## Plasma proteome of children with MIS-C across disease stages compared with bacterial infection, viral infection and Kawasaki disease

Multisystem inflammatory syndrome in children (MIS-C) is a severe, immune-mediated illness that follows SARS-CoV-2 infection and resembles Kawasaki disease and sepsis. Plasma was collected from children with MIS-C at presentation, during admission after treatment had started, and after full recovery. Febrile children with E. coli urinary tract infection or with viral infection, and children with Kawasaki disease, served as comparison groups. MIS-C treatment often includes intravenous immunoglobulin (IVIG), pooled antibody from donors that raises circulating antibody chains.

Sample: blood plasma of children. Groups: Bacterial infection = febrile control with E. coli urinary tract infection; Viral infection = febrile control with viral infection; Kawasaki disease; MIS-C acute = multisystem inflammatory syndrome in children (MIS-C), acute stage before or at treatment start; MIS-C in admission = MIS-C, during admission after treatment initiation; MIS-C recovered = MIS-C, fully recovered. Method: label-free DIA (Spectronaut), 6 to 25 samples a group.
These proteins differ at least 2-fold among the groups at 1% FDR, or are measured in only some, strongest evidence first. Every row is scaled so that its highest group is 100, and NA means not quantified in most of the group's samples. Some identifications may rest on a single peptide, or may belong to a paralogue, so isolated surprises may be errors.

  CRP – C-reactive protein [Bacterial infection = 47, Viral infection = 4, Kawasaki disease = 46, MIS-C acute = 100, MIS-C in admission = 32, MIS-C recovered = <1]
  SAA1 – Serum amyloid A-1 protein [Bacterial infection = 100, Viral infection = 6, Kawasaki disease = 72, MIS-C acute = 71, MIS-C in admission = 35, MIS-C recovered = <1]
  LBP – Lipopolysaccharide-binding protein [Bacterial infection = 78, Viral infection = 30, Kawasaki disease = 66, MIS-C acute = 100, MIS-C in admission = 35, MIS-C recovered = 9]
  LRG1 – Leucine-rich alpha-2-glycoprotein [Bacterial infection = 85, Viral infection = 37, Kawasaki disease = 72, MIS-C acute = 100, MIS-C in admission = 51, MIS-C recovered = 19]
  SAA2 – Serum amyloid A-2 protein [Bacterial infection = 66, Viral infection = 5, Kawasaki disease = 49, MIS-C acute = 100, MIS-C in admission = 54, MIS-C recovered = NA]
  ORM1 – Alpha-1-acid glycoprotein 1 [Bacterial infection = 77, Viral infection = 46, Kawasaki disease = 93, MIS-C acute = 100, MIS-C in admission = 80, MIS-C recovered = 22]
  SERPINA3 – Alpha-1-antichymotrypsin [Bacterial infection = 66, Viral infection = 34, Kawasaki disease = 94, MIS-C acute = 100, MIS-C in admission = 82, MIS-C recovered = 27]
  AHSG – Alpha-2-HS-glycoprotein [Bacterial infection = 67, Viral infection = 87, Kawasaki disease = 52, MIS-C acute = 34, MIS-C in admission = 28, MIS-C recovered = 100]
  PGLYRP2 – N-acetylmuramoyl-L-alanine amidase [Bacterial infection = 61, Viral infection = 93, Kawasaki disease = 43, MIS-C acute = 29, MIS-C in admission = 29, MIS-C recovered = 100]
  ITIH2 – Inter-alpha-trypsin inhibitor heavy chain H2 [Bacterial infection = 64, Viral infection = 78, Kawasaki disease = 40, MIS-C acute = 30, MIS-C in admission = 32, MIS-C recovered = 100]
  ITIH1 – Inter-alpha-trypsin inhibitor heavy chain H1 [Bacterial infection = 76, Viral infection = 84, Kawasaki disease = 53, MIS-C acute = 35, MIS-C in admission = 34, MIS-C recovered = 100]
  HP – Haptoglobin [Bacterial infection = 95, Viral infection = 49, Kawasaki disease = 100, MIS-C acute = 95, MIS-C in admission = 85, MIS-C recovered = 18]
  IGFALS – Insulin-like growth factor-binding protein complex acid labile subunit [Bacterial infection = 49, Viral infection = 77, Kawasaki disease = 18, MIS-C acute = 28, MIS-C in admission = 23, MIS-C recovered = 100]
  AFM – Afamin [Bacterial infection = 57, Viral infection = 73, Kawasaki disease = 32, MIS-C acute = 34, MIS-C in admission = 44, MIS-C recovered = 100]
  APOA1 – Apolipoprotein A-I [Bacterial infection = 67, Viral infection = 76, Kawasaki disease = 44, MIS-C acute = 32, MIS-C in admission = 33, MIS-C recovered = 100]
  SELENOP – Selenoprotein P [Bacterial infection = 62, Viral infection = 86, Kawasaki disease = 43, MIS-C acute = 34, MIS-C in admission = 49, MIS-C recovered = 100]
  FCGR3A – Low affinity immunoglobulin gamma Fc region receptor III-A [Bacterial infection = 39, Viral infection = 38, Kawasaki disease = 49, MIS-C acute = 99, MIS-C in admission = 100, MIS-C recovered = 41]
  ITIH3 – Inter-alpha-trypsin inhibitor heavy chain H3 [Bacterial infection = 68, Viral infection = 51, Kawasaki disease = 100, MIS-C acute = 97, MIS-C in admission = 75, MIS-C recovered = 35]
  APOM – Apolipoprotein M [Bacterial infection = 63, Viral infection = 77, Kawasaki disease = 57, MIS-C acute = 36, MIS-C in admission = 37, MIS-C recovered = 100]
  SERPINA4 – Kallistatin [Bacterial infection = 42, Viral infection = 70, Kawasaki disease = 36, MIS-C acute = 31, MIS-C in admission = 45, MIS-C recovered = 100]
  KLKB1 – Plasma kallikrein [Bacterial infection = 81, Viral infection = 100, Kawasaki disease = 65, MIS-C acute = 43, MIS-C in admission = 42, MIS-C recovered = 100]
  ECM1 – Extracellular matrix protein 1 [Bacterial infection = 68, Viral infection = 87, Kawasaki disease = 59, MIS-C acute = 44, MIS-C in admission = 35, MIS-C recovered = 100]
  SERPINA1 – Alpha-1-antitrypsin [Bacterial infection = 76, Viral infection = 58, Kawasaki disease = 82, MIS-C acute = 100, MIS-C in admission = 74, MIS-C recovered = 45]
  FCGBP – IgGFc-binding protein [Bacterial infection = 28, Viral infection = 28, Kawasaki disease = 43, MIS-C acute = 77, MIS-C in admission = 100, MIS-C recovered = 25]
  S100A9 – Protein S100-A9 [Bacterial infection = 31, Viral infection = 12, Kawasaki disease = 100, MIS-C acute = 50, MIS-C in admission = 36, MIS-C recovered = NA]
  APOA2 – Apolipoprotein A-II [Bacterial infection = 76, Viral infection = 85, Kawasaki disease = 48, MIS-C acute = 53, MIS-C in admission = 31, MIS-C recovered = 100]
  B2M – Beta-2-microglobulin [Bacterial infection = 40, Viral infection = 39, Kawasaki disease = 33, MIS-C acute = 100, MIS-C in admission = 61, MIS-C recovered = 23]
  GPLD1 – Phosphatidylinositol-glycan-specific phospholipase D [Bacterial infection = 62, Viral infection = 94, Kawasaki disease = 47, MIS-C acute = 35, MIS-C in admission = 31, MIS-C recovered = 100]
  ORM2 – Alpha-1-acid glycoprotein 2 [Bacterial infection = 73, Viral infection = 58, Kawasaki disease = 77, MIS-C acute = 100, MIS-C in admission = 69, MIS-C recovered = 40]
  APOC1 – Apolipoprotein C-I [Bacterial infection = 52, Viral infection = 68, Kawasaki disease = 32, MIS-C acute = 34, MIS-C in admission = 35, MIS-C recovered = 100]
  RBP4 – Retinol-binding protein 4 [Bacterial infection = 34, Viral infection = 66, Kawasaki disease = 29, MIS-C acute = 29, MIS-C in admission = 47, MIS-C recovered = 100]
  ALB – Albumin [Bacterial infection = 78, Viral infection = 100, Kawasaki disease = 61, MIS-C acute = 73, MIS-C in admission = 49, MIS-C recovered = 95]
  PPIAL4E/PPIAL4D/PPIAL4F – Peptidyl-prolyl cis-trans isomerase A-like 4E [Bacterial infection = 15, Viral infection = 13, Kawasaki disease = 10, MIS-C acute = 34, MIS-C in admission = 100, MIS-C recovered = 13]
  GSN – Gelsolin [Bacterial infection = 66, Viral infection = 85, Kawasaki disease = 44, MIS-C acute = 49, MIS-C in admission = 43, MIS-C recovered = 100]
  BCHE – Cholinesterase [Bacterial infection = 69, Viral infection = 100, Kawasaki disease = 49, MIS-C acute = 39, MIS-C in admission = 30, MIS-C recovered = 86]
  FN1 – Fibronectin [Bacterial infection = 44, Viral infection = 64, Kawasaki disease = 36, MIS-C acute = 18, MIS-C in admission = 28, MIS-C recovered = 100]
  IGLV3-21 – Immunoglobulin lambda variable 3-21 [Bacterial infection = 19, Viral infection = 9, Kawasaki disease = 100, MIS-C acute = 27, MIS-C in admission = 44, MIS-C recovered = 29]
  P0DOX7 – Immunoglobulin kappa light chain [Bacterial infection = 35, Viral infection = 43, Kawasaki disease = 27, MIS-C acute = 45, MIS-C in admission = 100, MIS-C recovered = 48]
  GALE – UDP-glucose 4-epimerase [Bacterial infection = 75, Viral infection = 100, Kawasaki disease = 77, MIS-C acute = 54, MIS-C in admission = 28, MIS-C recovered = 63]
  PFN1 – Profilin-1 [Bacterial infection = 100, Viral infection = 84, Kawasaki disease = 72, MIS-C acute = 20, MIS-C in admission = 23, MIS-C recovered = 55]
  PON1 – Serum paraoxonase/arylesterase 1 [Bacterial infection = 82, Viral infection = 100, Kawasaki disease = 59, MIS-C acute = 48, MIS-C in admission = 34, MIS-C recovered = 99]
  IGHV3-35 – Probable non-functional immunoglobulin heavy variable 3-35 [Bacterial infection = 29, Viral infection = 42, Kawasaki disease = 19, MIS-C acute = 39, MIS-C in admission = 100, MIS-C recovered = 40]
  TTR – Transthyretin [Bacterial infection = 44, Viral infection = 59, Kawasaki disease = 24, MIS-C acute = 29, MIS-C in admission = 40, MIS-C recovered = 100]
  IGLL5 – Immunoglobulin lambda-like polypeptide 5 [Bacterial infection = 37, Viral infection = 43, Kawasaki disease = 35, MIS-C acute = 63, MIS-C in admission = 100, MIS-C recovered = 52]
  IGLV8-61 – Immunoglobulin lambda variable 8-61 [Bacterial infection = 33, Viral infection = 17, Kawasaki disease = 43, MIS-C acute = 64, MIS-C in admission = 100, MIS-C recovered = 32]
  C4A – Complement C4-A [Bacterial infection = 100, Viral infection = 86, Kawasaki disease = 74, MIS-C acute = 92, MIS-C in admission = 34, MIS-C recovered = 73]
  PPBP – Platelet basic protein [Bacterial infection = 98, Viral infection = 95, Kawasaki disease = 100, MIS-C acute = 34, MIS-C in admission = 26, MIS-C recovered = 58]
  IGKV4-1 – Immunoglobulin kappa variable 4-1 [Bacterial infection = 42, Viral infection = 47, Kawasaki disease = 46, MIS-C acute = 60, MIS-C in admission = 100, MIS-C recovered = 44]
  C9 – Complement component C9 [Bacterial infection = 87, Viral infection = 70, Kawasaki disease = 100, MIS-C acute = 90, MIS-C in admission = 72, MIS-C recovered = 41]
  THBS1 – Thrombospondin-1 [Bacterial infection = 100, Viral infection = 86, Kawasaki disease = 84, MIS-C acute = 29, MIS-C in admission = 27, MIS-C recovered = 65]
  LUM – Lumican [Bacterial infection = 61, Viral infection = 84, Kawasaki disease = 59, MIS-C acute = 49, MIS-C in admission = 41, MIS-C recovered = 100]
  IGKV2-28/IGKV2D-28 – Immunoglobulin kappa variable 2-28 [Bacterial infection = 34, Viral infection = 45, Kawasaki disease = 43, MIS-C acute = 50, MIS-C in admission = 100, MIS-C recovered = 52]
  IGKV2D-24/IGKV2-24 – Probable non-functional immunoglobulin kappa variable 2D-24 [Bacterial infection = 33, Viral infection = 52, Kawasaki disease = 39, MIS-C acute = 52, MIS-C in admission = 100, MIS-C recovered = 60]
  ATRN – Attractin [Bacterial infection = 82, Viral infection = 99, Kawasaki disease = 73, MIS-C acute = 62, MIS-C in admission = 45, MIS-C recovered = 100]
  LCAT – Phosphatidylcholine-sterol acyltransferase [Bacterial infection = 69, Viral infection = 68, Kawasaki disease = 57, MIS-C acute = 47, MIS-C in admission = 39, MIS-C recovered = 100]
  LCP1 – Plastin-2 [Bacterial infection = 43, Viral infection = 48, Kawasaki disease = 81, MIS-C acute = 100, MIS-C in admission = 74, MIS-C recovered = 42]
  IGKV3-15 – Immunoglobulin kappa variable 3-15 [Bacterial infection = 35, Viral infection = 45, Kawasaki disease = 45, MIS-C acute = 53, MIS-C in admission = 100, MIS-C recovered = 48]
  DEFA1/DEFA3 – Neutrophil defensin 1 [Bacterial infection = 53, Viral infection = 26, Kawasaki disease = 37, MIS-C acute = 100, MIS-C in admission = 95, MIS-C recovered = 44]
  IGKV1D-16 – Immunoglobulin kappa variable 1D-16 [Bacterial infection = 35, Viral infection = 42, Kawasaki disease = 50, MIS-C acute = 50, MIS-C in admission = 100, MIS-C recovered = 45]
  IGKC – Immunoglobulin kappa constant [Bacterial infection = 37, Viral infection = 50, Kawasaki disease = 25, MIS-C acute = 44, MIS-C in admission = 100, MIS-C recovered = 56]
  IGHV3-64D – Immunoglobulin heavy variable 3-64D [Bacterial infection = 34, Viral infection = 51, Kawasaki disease = 35, MIS-C acute = 45, MIS-C in admission = 100, MIS-C recovered = 53]
  HSPA8 – Heat shock cognate 71 kDa protein [Bacterial infection = NA, Viral infection = NA, Kawasaki disease = 29, MIS-C acute = NA, MIS-C in admission = 100, MIS-C recovered = NA]
  IGKV2D-29 – Immunoglobulin kappa variable 2D-29 [Bacterial infection = 28, Viral infection = 35, Kawasaki disease = 44, MIS-C acute = 63, MIS-C in admission = 100, MIS-C recovered = 33]
  SERPINA5 – Plasma serine protease inhibitor [Bacterial infection = 27, Viral infection = 43, Kawasaki disease = 45, MIS-C acute = 22, MIS-C in admission = 44, MIS-C recovered = 100]
  IGKV1-8/IGKV1-9 – Immunoglobulin kappa variable 1-8 [Bacterial infection = 37, Viral infection = 53, Kawasaki disease = 49, MIS-C acute = 53, MIS-C in admission = 100, MIS-C recovered = 43]
  CNDP1 – Beta-Ala-His dipeptidase [Bacterial infection = 49, Viral infection = 68, Kawasaki disease = 19, MIS-C acute = 56, MIS-C in admission = 76, MIS-C recovered = 100]
  SHBG – Sex hormone-binding globulin [Bacterial infection = 89, Viral infection = 59, Kawasaki disease = 65, MIS-C acute = 48, MIS-C in admission = 27, MIS-C recovered = 100]
  IGHV2-26 – Immunoglobulin heavy variable 2-26 [Bacterial infection = 37, Viral infection = 33, Kawasaki disease = 73, MIS-C acute = 57, MIS-C in admission = 100, MIS-C recovered = 45]
  IGKV1-27 – Immunoglobulin kappa variable 1-27 [Bacterial infection = 40, Viral infection = 43, Kawasaki disease = 60, MIS-C acute = 55, MIS-C in admission = 100, MIS-C recovered = 43]
  IGHV1-3 – Immunoglobulin heavy variable 1-3 [Bacterial infection = 26, Viral infection = 24, Kawasaki disease = 45, MIS-C acute = 53, MIS-C in admission = 100, MIS-C recovered = 39]
  APOC3 – Apolipoprotein C-III [Bacterial infection = 45, Viral infection = 46, Kawasaki disease = 46, MIS-C acute = 39, MIS-C in admission = 63, MIS-C recovered = 100]
  IGLV2-18 – Immunoglobulin lambda variable 2-18 [Bacterial infection = 35, Viral infection = 32, Kawasaki disease = 47, MIS-C acute = 82, MIS-C in admission = 100, MIS-C recovered = 61]
  IGKV2-40/IGKV2D-40 – Immunoglobulin kappa variable 2-40 [Bacterial infection = 35, Viral infection = 46, Kawasaki disease = 33, MIS-C acute = 49, MIS-C in admission = 100, MIS-C recovered = 52]
  HGFAC – Hepatocyte growth factor activator serine protease [Bacterial infection = 66, Viral infection = 88, Kawasaki disease = 74, MIS-C acute = 46, MIS-C in admission = 45, MIS-C recovered = 100]
  PI16 – Peptidase inhibitor 16 [Bacterial infection = 46, Viral infection = 78, Kawasaki disease = 39, MIS-C acute = 42, MIS-C in admission = NA, MIS-C recovered = 100]
  LYVE1 – Lymphatic vessel endothelial hyaluronic acid receptor 1 [Bacterial infection = 59, Viral infection = 46, Kawasaki disease = 53, MIS-C acute = 87, MIS-C in admission = 100, MIS-C recovered = 93]
  IGLV3-10 – Immunoglobulin lambda variable 3-10 [Bacterial infection = 40, Viral infection = 45, Kawasaki disease = 35, MIS-C acute = 65, MIS-C in admission = 100, MIS-C recovered = 54]
  IGKV1-17 – Immunoglobulin kappa variable 1-17 [Bacterial infection = 37, Viral infection = 51, Kawasaki disease = 50, MIS-C acute = 56, MIS-C in admission = 100, MIS-C recovered = 47]
  TNC – Tenascin [Bacterial infection = 43, Viral infection = 38, Kawasaki disease = 53, MIS-C acute = 58, MIS-C in admission = 100, MIS-C recovered = 33]
  F13A1 – Coagulation factor XIII A chain [Bacterial infection = 80, Viral infection = 83, Kawasaki disease = 57, MIS-C acute = 54, MIS-C in admission = 40, MIS-C recovered = 100]
  IGHV3-23 – Immunoglobulin heavy variable 3-23 [Bacterial infection = 39, Viral infection = 49, Kawasaki disease = 48, MIS-C acute = 53, MIS-C in admission = 100, MIS-C recovered = 52]
  PIGR – Polymeric immunoglobulin receptor [Bacterial infection = 45, Viral infection = 47, Kawasaki disease = 100, MIS-C acute = 86, MIS-C in admission = 69, MIS-C recovered = 35]
  IGKV1-37/IGKV1D-37 – Probable non-functional immunoglobulinn kappa variable 1-37 [Bacterial infection = NA, Viral infection = 45, Kawasaki disease = NA, MIS-C acute = 100, MIS-C in admission = 93, MIS-C recovered = NA]
  IGLV1-47 – Immunoglobulin lambda variable 1-47 [Bacterial infection = 45, Viral infection = 45, Kawasaki disease = 55, MIS-C acute = 67, MIS-C in admission = 100, MIS-C recovered = 45]
  IGKV3D-11/IGKV3-11 – Immunoglobulin kappa variable 3D-11 [Bacterial infection = 43, Viral infection = 53, Kawasaki disease = 54, MIS-C acute = 61, MIS-C in admission = 100, MIS-C recovered = 59]
  IGKV1-5 – Immunoglobulin kappa variable 1-5 [Bacterial infection = 40, Viral infection = 58, Kawasaki disease = 63, MIS-C acute = 57, MIS-C in admission = 100, MIS-C recovered = 55]
  IGLV3-19 – Immunoglobulin lambda variable 3-19 [Bacterial infection = 49, Viral infection = 48, Kawasaki disease = 85, MIS-C acute = 94, MIS-C in admission = 100, MIS-C recovered = 44]
  IGHV3-7 – Immunoglobulin heavy variable 3-7 [Bacterial infection = 45, Viral infection = 47, Kawasaki disease = 40, MIS-C acute = 59, MIS-C in admission = 100, MIS-C recovered = 40]
  CD14 – Monocyte differentiation antigen CD14 [Bacterial infection = 89, Viral infection = 100, Kawasaki disease = 74, MIS-C acute = 94, MIS-C in admission = 47, MIS-C recovered = 45]
  PF4 – Platelet factor 4 [Bacterial infection = 100, Viral infection = 69, Kawasaki disease = 92, MIS-C acute = 39, MIS-C in admission = 43, MIS-C recovered = 56]
  HRG – Histidine-rich glycoprotein [Bacterial infection = 65, Viral infection = 85, Kawasaki disease = 71, MIS-C acute = 56, MIS-C in admission = 47, MIS-C recovered = 100]
  C4B – Complement C4-B [Bacterial infection = 83, Viral infection = 69, Kawasaki disease = 95, MIS-C acute = 100, MIS-C in admission = 39, MIS-C recovered = 69]
  APOF – Apolipoprotein F [Bacterial infection = 100, Viral infection = 54, Kawasaki disease = 52, MIS-C acute = 81, MIS-C in admission = 40, MIS-C recovered = 80]
  F9 – Coagulation factor IX [Bacterial infection = 72, Viral infection = 69, Kawasaki disease = 100, MIS-C acute = 64, MIS-C in admission = 64, MIS-C recovered = 49]
  CD44 – CD44 antigen [Bacterial infection = 65, Viral infection = 59, Kawasaki disease = 45, MIS-C acute = 100, MIS-C in admission = 67, MIS-C recovered = 50]
  IGHV5-51 – Immunoglobulin heavy variable 5-51 [Bacterial infection = 41, Viral infection = 57, Kawasaki disease = 64, MIS-C acute = 51, MIS-C in admission = 100, MIS-C recovered = 52]
  APOA4 – Apolipoprotein A-IV [Bacterial infection = 46, Viral infection = 56, Kawasaki disease = 56, MIS-C acute = 47, MIS-C in admission = 47, MIS-C recovered = 100]
  IGKV1-39/IGKV1D-39 – Immunoglobulin kappa variable 1-39 [Bacterial infection = 51, Viral infection = 47, Kawasaki disease = 64, MIS-C acute = 68, MIS-C in admission = 100, MIS-C recovered = 48]
  IGLV3-25 – Immunoglobulin lambda variable 3-25 [Bacterial infection = 50, Viral infection = 57, Kawasaki disease = 78, MIS-C acute = 75, MIS-C in admission = 100, MIS-C recovered = 55]
  IGHV3-49 – Immunoglobulin heavy variable 3-49 [Bacterial infection = 45, Viral infection = 63, Kawasaki disease = 78, MIS-C acute = 77, MIS-C in admission = 100, MIS-C recovered = 46]
  IGKV3-20 – Immunoglobulin kappa variable 3-20 [Bacterial infection = 48, Viral infection = 59, Kawasaki disease = 51, MIS-C acute = 63, MIS-C in admission = 100, MIS-C recovered = 56]

Acute-phase proteins such as C-reactive protein, serum amyloid A, LBP and LRG1 are highest in acute MIS-C or bacterial infection and fall to low levels after recovery from MIS-C, while negative acute-phase liver proteins (fetuin-A, inter-alpha-trypsin inhibitor heavy chains H1 and H2, apolipoprotein A-I, afamin, selenoprotein P) peak after recovery. Thrombospondin-1, a platelet-derived protein, is lower in acute MIS-C than in bacterial infection.